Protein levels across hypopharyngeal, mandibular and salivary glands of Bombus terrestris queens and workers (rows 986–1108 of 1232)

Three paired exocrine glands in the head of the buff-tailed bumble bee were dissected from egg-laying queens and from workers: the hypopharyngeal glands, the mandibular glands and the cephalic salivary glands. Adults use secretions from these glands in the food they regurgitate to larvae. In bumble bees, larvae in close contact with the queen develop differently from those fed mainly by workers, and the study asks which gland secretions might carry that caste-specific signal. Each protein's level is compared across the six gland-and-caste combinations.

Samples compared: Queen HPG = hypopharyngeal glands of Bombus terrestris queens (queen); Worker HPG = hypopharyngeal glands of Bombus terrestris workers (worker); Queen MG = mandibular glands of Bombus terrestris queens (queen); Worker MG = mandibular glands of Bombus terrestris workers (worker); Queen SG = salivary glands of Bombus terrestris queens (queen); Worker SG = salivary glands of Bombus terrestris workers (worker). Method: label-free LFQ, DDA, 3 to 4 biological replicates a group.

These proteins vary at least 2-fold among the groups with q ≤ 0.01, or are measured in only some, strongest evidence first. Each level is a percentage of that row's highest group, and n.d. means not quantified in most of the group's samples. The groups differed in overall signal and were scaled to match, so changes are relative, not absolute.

XP_003394586.1 (succinate dehydrogenase [ubiquinone] iron-sulfur subunit, mitochondrial): Queen HPG = 58, Worker HPG = 57, Queen MG = 54, Worker MG = 28, Queen SG = 93, Worker SG = 100; XP_012165678.1 (ADP,ATP carrier protein 2): Queen HPG = 41, Worker HPG = 84, Queen MG = n.d., Worker MG = 65, Queen SG = 100, Worker SG = n.d.; XP_012173863.1 (histone-lysine N-methyltransferase SETMAR): Queen HPG = 60, Worker HPG = 100, Queen MG = 26, Worker MG = 58, Queen SG = 33, Worker SG = 59; XP_003393230.2 (phosphoglucomutase-2): Queen HPG = 44, Worker HPG = 41, Queen MG = 53, Worker MG = 47, Queen SG = 91, Worker SG = 100; XP_003393305.1 (eukaryotic translation initiation factor 3 subunit K): Queen HPG = 90, Worker HPG = 100, Queen MG = 52, Worker MG = 69, Queen SG = 55, Worker SG = 26; XP_003394071.1 (THO complex subunit 4): Queen HPG = 43, Worker HPG = 31, Queen MG = 100, Worker MG = 41, Queen SG = 36, Worker SG = n.d.; XP_003396790.1 (motile sperm domain-containing protein 2): Queen HPG = 49, Worker HPG = n.d., Queen MG = 28, Worker MG = n.d., Queen SG = 100, Worker SG = n.d.; XP_003399123.1 (alpha-soluble NSF attachment protein): Queen HPG = 31, Worker HPG = 38, Queen MG = 86, Worker MG = 50, Queen SG = 100, Worker SG = 75; XP_020718925.1 (protein flightless-1 isoform X3): Queen HPG = 79, Worker HPG = 100, Queen MG = 51, Worker MG = 36, Queen SG = 56, Worker SG = 56; XP_003397410.1 (40S ribosomal protein S8): Queen HPG = 25, Worker HPG = 28, Queen MG = 46, Worker MG = 100, Queen SG = 52, Worker SG = 67; XP_003401545.1 (U1 small nuclear ribonucleoprotein A): Queen HPG = 78, Worker HPG = 100, Queen MG = 56, Worker MG = 65, Queen SG = 36, Worker SG = n.d.; XP_012174236.1 (triokinase/FMN cyclase): Queen HPG = 100, Worker HPG = 87, Queen MG = 33, Worker MG = 33, Queen SG = 32, Worker SG = 35; XP_003398804.1 (gamma-glutamyl hydrolase A): Queen HPG = 80, Worker HPG = 100, Queen MG = 32, Worker MG = 30, Queen SG = 38, Worker SG = 37; XP_012174268.1 (pyridoxal-dependent decarboxylase domain-containing protein 1 isoform X2): Queen HPG = 98, Worker HPG = 100, Queen MG = 42, Worker MG = 95, Queen SG = 46, Worker SG = 48; XP_012163588.1 (isoleucine--tRNA ligase, cytoplasmic): Queen HPG = n.d., Worker HPG = n.d., Queen MG = 39, Worker MG = 22, Queen SG = 52, Worker SG = 100; XP_012172940.1 (UPF0568 protein C14orf166 homolog): Queen HPG = 29, Worker HPG = 39, Queen MG = 83, Worker MG = 95, Queen SG = 100, Worker SG = 81; XP_003395685.1 (myosin-IA): Queen HPG = 73, Worker HPG = 100, Queen MG = 37, Worker MG = 54, Queen SG = 54, Worker SG = 64; XP_003401541.1 (farnesol dehydrogenase): Queen HPG = 33, Worker HPG = 28, Queen MG = 84, Worker MG = 56, Queen SG = 69, Worker SG = 100; XP_012169115.1 (golgin subfamily A member 4 isoform X2): Queen HPG = 26, Worker HPG = 34, Queen MG = 41, Worker MG = 57, Queen SG = 100, Worker SG = n.d.; XP_012176063.1 (40S ribosomal protein S21): Queen HPG = 38, Worker HPG = 64, Queen MG = 48, Worker MG = 78, Queen SG = 100, Worker SG = 91; XP_012173301.1 (GPI transamidase component PIG-S): Queen HPG = 37, Worker HPG = 36, Queen MG = 100, Worker MG = 64, Queen SG = 55, Worker SG = 99.
XP_003396274.1 (vacuolar protein sorting-associated protein 4B): Queen HPG = 54, Worker HPG = 77, Queen MG = 43, Worker MG = 100, Queen SG = 36, Worker SG = n.d.; XP_012165098.1 (T-complex protein 1 subunit eta): Queen HPG = n.d., Worker HPG = 27, Queen MG = 43, Worker MG = 41, Queen SG = 100, Worker SG = 75; XP_012171342.1 (NADH dehydrogenase [ubiquinone] 1 alpha subcomplex subunit 13): Queen HPG = 43, Worker HPG = 43, Queen MG = 100, Worker MG = 57, Queen SG = 69, Worker SG = 30; XP_003396262.1 (ubiquitin-conjugating enzyme E2-22 kDa isoform X2): Queen HPG = 34, Worker HPG = 37, Queen MG = 76, Worker MG = 30, Queen SG = 100, Worker SG = n.d.; XP_012167818.1 (ferritin-3, chloroplastic): Queen HPG = 34, Worker HPG = 100, Queen MG = n.d., Worker MG = 24, Queen SG = 84, Worker SG = n.d.; XP_003400719.1 (phosphatidylinositol 5-phosphate 4-kinase type-2 alpha isoform X2): Queen HPG = 96, Worker HPG = 61, Queen MG = 27, Worker MG = 100, Queen SG = 34, Worker SG = n.d.; XP_003398832.1 (protoporphyrinogen oxidase): Queen HPG = 85, Worker HPG = 100, Queen MG = 68, Worker MG = 71, Queen SG = 42, Worker SG = 40; XP_003402578.1 (delta-1-pyrroline-5-carboxylate dehydrogenase, mitochondrial): Queen HPG = 37, Worker HPG = 42, Queen MG = 40, Worker MG = 74, Queen SG = 89, Worker SG = 100; XP_003396461.1 (galactokinase): Queen HPG = 44, Worker HPG = 38, Queen MG = 31, Worker MG = 36, Queen SG = 100, Worker SG = 83; XP_012164944.1 (probable ATP-dependent RNA helicase YTHDC2 isoform X2): Queen HPG = 100, Worker HPG = 41, Queen MG = n.d., Worker MG = 29, Queen SG = 24, Worker SG = n.d.; XP_012171467.1 (contactin): Queen HPG = 100, Worker HPG = 91, Queen MG = 42, Worker MG = 57, Queen SG = 42, Worker SG = n.d.; XP_012176003.1 (myosin-IB): Queen HPG = 24, Worker HPG = n.d., Queen MG = 41, Worker MG = 100, Queen SG = n.d., Worker SG = n.d.; XP_020721630.1 (zinc transporter ZIP9 isoform X2): Queen HPG = 45, Worker HPG = 27, Queen MG = 27, Worker MG = 41, Queen SG = 100, Worker SG = 86; XP_012170850.1 (coiled-coil domain-containing protein 47): Queen HPG = 54, Worker HPG = 71, Queen MG = 37, Worker MG = 34, Queen SG = 45, Worker SG = 100; XP_003401964.1 (rab proteins geranylgeranyltransferase component A 1): Queen HPG = 32, Worker HPG = 27, Queen MG = 53, Worker MG = 36, Queen SG = 42, Worker SG = 100; XP_003400370.1 (ATP synthase subunit d, mitochondrial): Queen HPG = 100, Worker HPG = 37, Queen MG = n.d., Worker MG = n.d., Queen SG = n.d., Worker SG = n.d.; XP_012175903.1 (dystrophin, isoforms A/C/F/G/H): Queen HPG = 34, Worker HPG = 30, Queen MG = 54, Worker MG = 84, Queen SG = 100, Worker SG = n.d.; XP_012169070.1 (superoxide dismutase): Queen HPG = 52, Worker HPG = 84, Queen MG = 27, Worker MG = 35, Queen SG = 39, Worker SG = 100; XP_012167428.2 (heterogeneous nuclear ribonucleoprotein K isoform X2): Queen HPG = 100, Worker HPG = 94, Queen MG = n.d., Worker MG = 28, Queen SG = n.d., Worker SG = n.d.; XP_012173921.1 (phosphoacetylglucosamine mutase isoform X2): Queen HPG = 92, Worker HPG = 100, Queen MG = 41, Worker MG = 46, Queen SG = 39, Worker SG = n.d.; XP_003394704.1 (dynactin subunit 2): Queen HPG = 38, Worker HPG = 96, Queen MG = 36, Worker MG = 40, Queen SG = 100, Worker SG = n.d..
XP_012172285.1 (xaa-Pro aminopeptidase ApepP): Queen HPG = 34, Worker HPG = 40, Queen MG = 41, Worker MG = 68, Queen SG = 100, Worker SG = 61; XP_003395480.1 (pre-mRNA-processing factor 39): Queen HPG = 65, Worker HPG = 100, Queen MG = n.d., Worker MG = 27, Queen SG = n.d., Worker SG = n.d.; XP_020721871.1 (importin subunit beta-1 isoform X3): Queen HPG = 100, Worker HPG = 99, Queen MG = 37, Worker MG = 36, Queen SG = 82, Worker SG = 63; XP_003393296.1 (sorting nexin-6): Queen HPG = 86, Worker HPG = 92, Queen MG = 83, Worker MG = 100, Queen SG = 45, Worker SG = 31; XP_003402516.1 (vesicle-associated membrane protein 4 isoform X2): Queen HPG = 33, Worker HPG = 28, Queen MG = 42, Worker MG = 77, Queen SG = 100, Worker SG = 40; XP_003398066.1 (60S ribosomal protein L8): Queen HPG = 53, Worker HPG = 40, Queen MG = 90, Worker MG = 70, Queen SG = 82, Worker SG = 100; XP_003393031.1 (translocon-associated protein subunit beta): Queen HPG = 77, Worker HPG = 100, Queen MG = 33, Worker MG = 39, Queen SG = 44, Worker SG = 48; XP_020719397.1 (nudix hydrolase 8): Queen HPG = 28, Worker HPG = n.d., Queen MG = 100, Worker MG = 19, Queen SG = n.d., Worker SG = n.d.; XP_012167287.1 (complex III assembly factor LYRM7 isoform X2): Queen HPG = 73, Worker HPG = 81, Queen MG = 52, Worker MG = 100, Queen SG = 28, Worker SG = 34; XP_003397650.1 (peroxisomal multifunctional enzyme type 2): Queen HPG = 92, Worker HPG = 84, Queen MG = 100, Worker MG = 97, Queen SG = 54, Worker SG = 29; XP_012172068.1 (NHL repeat-containing protein 2): Queen HPG = 93, Worker HPG = 100, Queen MG = 40, Worker MG = 51, Queen SG = 69, Worker SG = n.d.; XP_012164364.1 (N-terminal kinase-like protein): Queen HPG = 40, Worker HPG = 100, Queen MG = n.d., Worker MG = n.d., Queen SG = n.d., Worker SG = n.d.; XP_012169478.1 (spermatogenesis-associated protein 20 isoform X2): Queen HPG = 34, Worker HPG = 53, Queen MG = 69, Worker MG = 100, Queen SG = 65, Worker SG = 67; XP_003395981.1 (T-complex protein 1 subunit gamma): Queen HPG = 64, Worker HPG = 63, Queen MG = 33, Worker MG = 57, Queen SG = 100, Worker SG = 88; XP_003392943.1 (ER membrane protein complex subunit 8/9 homolog): Queen HPG = 100, Worker HPG = 83, Queen MG = 67, Worker MG = 34, Queen SG = 66, Worker SG = 33; XP_003399103.1 (alpha-soluble NSF attachment protein): Queen HPG = 36, Worker HPG = 48, Queen MG = 100, Worker MG = 50, Queen SG = 46, Worker SG = 30; XP_012163127.1 (endoribonuclease Dicer): Queen HPG = n.d., Worker HPG = n.d., Queen MG = n.d., Worker MG = n.d., Queen SG = 100, Worker SG = 47; XP_003400081.1 (secretory carrier-associated membrane protein 5A isoform X2): Queen HPG = 60, Worker HPG = 100, Queen MG = 50, Worker MG = 70, Queen SG = 30, Worker SG = 35; XP_020719273.1 (polyadenylate-binding protein 2-B): Queen HPG = 68, Worker HPG = 31, Queen MG = 100, Worker MG = 42, Queen SG = 93, Worker SG = 40; XP_020721332.1 (atypical protein kinase C isoform X3): Queen HPG = 33, Worker HPG = 35, Queen MG = 81, Worker MG = 100, Queen SG = n.d., Worker SG = n.d.; XP_003398524.1 (proliferating cell nuclear antigen): Queen HPG = 32, Worker HPG = 30, Queen MG = 100, Worker MG = 36, Queen SG = 49, Worker SG = n.d..
XP_012173842.1 (histone-lysine N-methyltransferase SETMAR): Queen HPG = 30, Worker HPG = 45, Queen MG = 65, Worker MG = 100, Queen SG = n.d., Worker SG = n.d.; XP_020721795.1 (glutamine-dependent NAD(+) synthetase): Queen HPG = 69, Worker HPG = 84, Queen MG = 54, Worker MG = 40, Queen SG = 100, Worker SG = 34; XP_012166504.1 (apolipoprotein D): Queen HPG = 50, Worker HPG = 39, Queen MG = 40, Worker MG = 31, Queen SG = 100, Worker SG = n.d.; XP_003392860.1 (ubiquitin-like-conjugating enzyme ATG3): Queen HPG = 53, Worker HPG = 56, Queen MG = 35, Worker MG = 61, Queen SG = 100, Worker SG = n.d.; XP_020720739.1 (glutamate--cysteine ligase catalytic subunit): Queen HPG = 33, Worker HPG = n.d., Queen MG = 100, Worker MG = n.d., Queen SG = n.d., Worker SG = n.d.; XP_003402877.1 (aspartate aminotransferase, mitochondrial): Queen HPG = 100, Worker HPG = 88, Queen MG = n.d., Worker MG = n.d., Queen SG = 29, Worker SG = n.d.; XP_012170271.1 (60S ribosomal protein L18): Queen HPG = 83, Worker HPG = 100, Queen MG = 32, Worker MG = 58, Queen SG = 91, Worker SG = n.d.; XP_012172720.1 (cytoplasmic aconitate hydratase): Queen HPG = n.d., Worker HPG = 31, Queen MG = 96, Worker MG = 100, Queen SG = 34, Worker SG = n.d.; XP_003397406.1 (chitooligosaccharidolytic beta-N-acetylglucosaminidase): Queen HPG = 100, Worker HPG = 98, Queen MG = 48, Worker MG = 31, Queen SG = 35, Worker SG = n.d.; XP_012170918.1 (26S proteasome non-ATPase regulatory subunit 11): Queen HPG = 43, Worker HPG = 30, Queen MG = n.d., Worker MG = n.d., Queen SG = 100, Worker SG = 47; XP_003398356.1 (type 1 phosphatidylinositol 4,5-bisphosphate 4-phosphatase): Queen HPG = 98, Worker HPG = 100, Queen MG = 87, Worker MG = 95, Queen SG = 76, Worker SG = 32; XP_012165730.1 (TP53-regulating kinase isoform X2): Queen HPG = 31, Worker HPG = 39, Queen MG = 44, Worker MG = 97, Queen SG = 83, Worker SG = 100; XP_012165454.1 (peptidyl-tRNA hydrolase ICT1, mitochondrial): Queen HPG = 48, Worker HPG = 36, Queen MG = 95, Worker MG = 64, Queen SG = 100, Worker SG = 84; XP_003393427.1 (enoyl-[acyl-carrier-protein] reductase, mitochondrial): Queen HPG = 97, Worker HPG = 100, Queen MG = 32, Worker MG = 44, Queen SG = n.d., Worker SG = 50; XP_003399576.1 (ADP-ribosylation factor-like protein 8B-A): Queen HPG = n.d., Worker HPG = n.d., Queen MG = 30, Worker MG = 100, Queen SG = n.d., Worker SG = n.d.; XP_003397026.1 (ER membrane protein complex subunit 10): Queen HPG = 63, Worker HPG = 50, Queen MG = 50, Worker MG = 45, Queen SG = 100, Worker SG = 96; XP_020720174.1 (calcium-transporting ATPase type 2C member 1 isoform X1): Queen HPG = 100, Worker HPG = 65, Queen MG = 44, Worker MG = 39, Queen SG = 48, Worker SG = 35; XP_012174122.1 (stress-induced-phosphoprotein 1): Queen HPG = 37, Worker HPG = 40, Queen MG = 44, Worker MG = 66, Queen SG = 83, Worker SG = 100; XP_020720466.1 (cullin-4B isoform X2): Queen HPG = 36, Worker HPG = 37, Queen MG = 95, Worker MG = 75, Queen SG = 76, Worker SG = 100; XP_012168641.1 (T-cell immunomodulatory protein): Queen HPG = 89, Worker HPG = 100, Queen MG = 99, Worker MG = 68, Queen SG = 33, Worker SG = n.d.; XP_003401481.2 (signal recognition particle subunit SRP72): Queen HPG = 55, Worker HPG = 31, Queen MG = 69, Worker MG = 83, Queen SG = 100, Worker SG = n.d..
XP_003401073.1 (vesicular integral-membrane protein VIP36): Queen HPG = 92, Worker HPG = 100, Queen MG = 78, Worker MG = 99, Queen SG = 46, Worker SG = n.d.; XP_003400548.1 (phenoloxidase 2): Queen HPG = 48, Worker HPG = 33, Queen MG = 49, Worker MG = 70, Queen SG = 84, Worker SG = 100; XP_003401464.1 (phosphoglycerate mutase 2): Queen HPG = 48, Worker HPG = 100, Queen MG = n.d., Worker MG = n.d., Queen SG = n.d., Worker SG = n.d.; XP_012169211.1 (ATP-dependent RNA helicase p62 isoform X2): Queen HPG = 73, Worker HPG = 100, Queen MG = 42, Worker MG = 40, Queen SG = 73, Worker SG = 71; XP_012171573.1 (aspartate--tRNA ligase, cytoplasmic): Queen HPG = 100, Worker HPG = 87, Queen MG = 74, Worker MG = 71, Queen SG = 76, Worker SG = 31; XP_020719544.1 (transcription elongation regulator 1): Queen HPG = 100, Worker HPG = 96, Queen MG = 40, Worker MG = 58, Queen SG = 34, Worker SG = n.d.; XP_003396881.1 (puromycin-sensitive aminopeptidase isoform X1): Queen HPG = 84, Worker HPG = 84, Queen MG = 46, Worker MG = 100, Queen SG = 36, Worker SG = n.d.; XP_012171286.1 (chloride intracellular channel exc-4): Queen HPG = 100, Worker HPG = 28, Queen MG = n.d., Worker MG = n.d., Queen SG = 22, Worker SG = n.d.; XP_012176393.1 (cyclin-related protein FAM58A isoform X3): Queen HPG = 36, Worker HPG = 55, Queen MG = 33, Worker MG = 55, Queen SG = 100, Worker SG = 79; XP_020723000.1 (muscle LIM protein 1 isoform X3): Queen HPG = 35, Worker HPG = n.d., Queen MG = 49, Worker MG = n.d., Queen SG = 100, Worker SG = n.d.; XP_020722163.1 (cystathionine beta-synthase isoform X2): Queen HPG = 89, Worker HPG = 90, Queen MG = 35, Worker MG = 47, Queen SG = 100, Worker SG = 66; XP_012173580.1 (protein YIF1B-A): Queen HPG = 34, Worker HPG = 74, Queen MG = 43, Worker MG = 84, Queen SG = 76, Worker SG = 100; XP_012176457.1 (26S protease regulatory subunit 10B): Queen HPG = 33, Worker HPG = 38, Queen MG = 74, Worker MG = 100, Queen SG = 43, Worker SG = 49; XP_003397736.1 (peroxiredoxin-6): Queen HPG = 34, Worker HPG = 66, Queen MG = n.d., Worker MG = 100, Queen SG = n.d., Worker SG = n.d.; XP_012175233.1 (probable E3 ubiquitin-protein ligase HERC4): Queen HPG = 33, Worker HPG = n.d., Queen MG = 96, Worker MG = 31, Queen SG = 100, Worker SG = n.d.; XP_003397931.1 (uncharacterized protein LOC100645203): Queen HPG = n.d., Worker HPG = n.d., Queen MG = 100, Worker MG = 25, Queen SG = 24, Worker SG = n.d.; XP_012168139.1 (uncharacterized protein LOC105666153): Queen HPG = 32, Worker HPG = 62, Queen MG = 38, Worker MG = n.d., Queen SG = 74, Worker SG = 100; XP_003401936.1 (ras-related protein Rac1): Queen HPG = n.d., Worker HPG = n.d., Queen MG = n.d., Worker MG = n.d., Queen SG = 56, Worker SG = 100; XP_020719847.1 (eukaryotic translation initiation factor 2 subunit 1): Queen HPG = n.d., Worker HPG = 26, Queen MG = n.d., Worker MG = 28, Queen SG = 58, Worker SG = 100; XP_003403050.1 (protein-S-isoprenylcysteine O-methyltransferase): Queen HPG = n.d., Worker HPG = n.d., Queen MG = 100, Worker MG = 79, Queen SG = 38, Worker SG = n.d.; XP_020721964.1 (protein ERGIC-53): Queen HPG = 100, Worker HPG = 85, Queen MG = 67, Worker MG = 47, Queen SG = 37, Worker SG = 41.
XP_012165448.1 (splicing factor U2AF 50 kDa subunit isoform X3): Queen HPG = 71, Worker HPG = 100, Queen MG = 39, Worker MG = 31, Queen SG = n.d., Worker SG = n.d.; XP_012163273.1 (vacuolar protein sorting-associated protein 35 isoform X2): Queen HPG = 47, Worker HPG = 38, Queen MG = 100, Worker MG = 50, Queen SG = 34, Worker SG = n.d.; XP_003397603.1 (methylthioribose-1-phosphate isomerase): Queen HPG = 94, Worker HPG = 100, Queen MG = 38, Worker MG = 39, Queen SG = 38, Worker SG = 60; XP_012175358.1 (flexible cuticle protein 12): Queen HPG = 62, Worker HPG = 67, Queen MG = 100, Worker MG = 60, Queen SG = 52, Worker SG = 38; XP_012163518.1 (vitellogenin): Queen HPG = 67, Worker HPG = 49, Queen MG = 100, Worker MG = 78, Queen SG = 45, Worker SG = 43; XP_003396627.1 (vesicle transport protein GOT1B): Queen HPG = 35, Worker HPG = 46, Queen MG = 47, Worker MG = 100, Queen SG = 75, Worker SG = 78; XP_003398221.1 (SUMO-activating enzyme subunit 2): Queen HPG = 68, Worker HPG = 83, Queen MG = 38, Worker MG = 100, Queen SG = 41, Worker SG = 37; XP_003402909.3 (eukaryotic translation initiation factor 3 subunit M isoform X1): Queen HPG = 38, Worker HPG = 45, Queen MG = 49, Worker MG = 100, Queen SG = 76, Worker SG = 98; XP_012175165.1 (brefeldin A-inhibited guanine nucleotide-exchange protein 1): Queen HPG = 100, Worker HPG = 58, Queen MG = n.d., Worker MG = n.d., Queen SG = 34, Worker SG = n.d.; XP_012176147.1 (casein kinase II subunit beta isoform X4): Queen HPG = 42, Worker HPG = 100, Queen MG = n.d., Worker MG = n.d., Queen SG = n.d., Worker SG = n.d.; XP_003395643.1 (WD repeat and FYVE domain-containing protein 2): Queen HPG = 91, Worker HPG = 36, Queen MG = 100, Worker MG = 42, Queen SG = 41, Worker SG = n.d.; XP_003401072.1 (dynactin subunit 1 isoform X2): Queen HPG = 100, Worker HPG = 39, Queen MG = 50, Worker MG = 61, Queen SG = n.d., Worker SG = n.d.; XP_003400298.1 (peroxisomal membrane protein PEX14): Queen HPG = 45, Worker HPG = 100, Queen MG = 37, Worker MG = 72, Queen SG = 58, Worker SG = n.d.; XP_012166173.1 (PC4 and SFRS1-interacting protein isoform X2): Queen HPG = 53, Worker HPG = 56, Queen MG = 73, Worker MG = 100, Queen SG = 44, Worker SG = n.d.; XP_020720256.1 (U6 snRNA-associated Sm-like protein LSm4): Queen HPG = 65, Worker HPG = 96, Queen MG = 38, Worker MG = 76, Queen SG = 83, Worker SG = 100; XP_012171069.1 (unconventional myosin-Va isoform X2): Queen HPG = 53, Worker HPG = 55, Queen MG = 100, Worker MG = 39, Queen SG = n.d., Worker SG = n.d.; XP_012165331.1 (mitochondrial carrier homolog 2): Queen HPG = n.d., Worker HPG = n.d., Queen MG = 100, Worker MG = 36, Queen SG = 47, Worker SG = n.d.; XP_012166325.1 (RILP-like protein homolog isoform X4): Queen HPG = 60, Worker HPG = 84, Queen MG = n.d., Worker MG = 100, Queen SG = 38, Worker SG = n.d..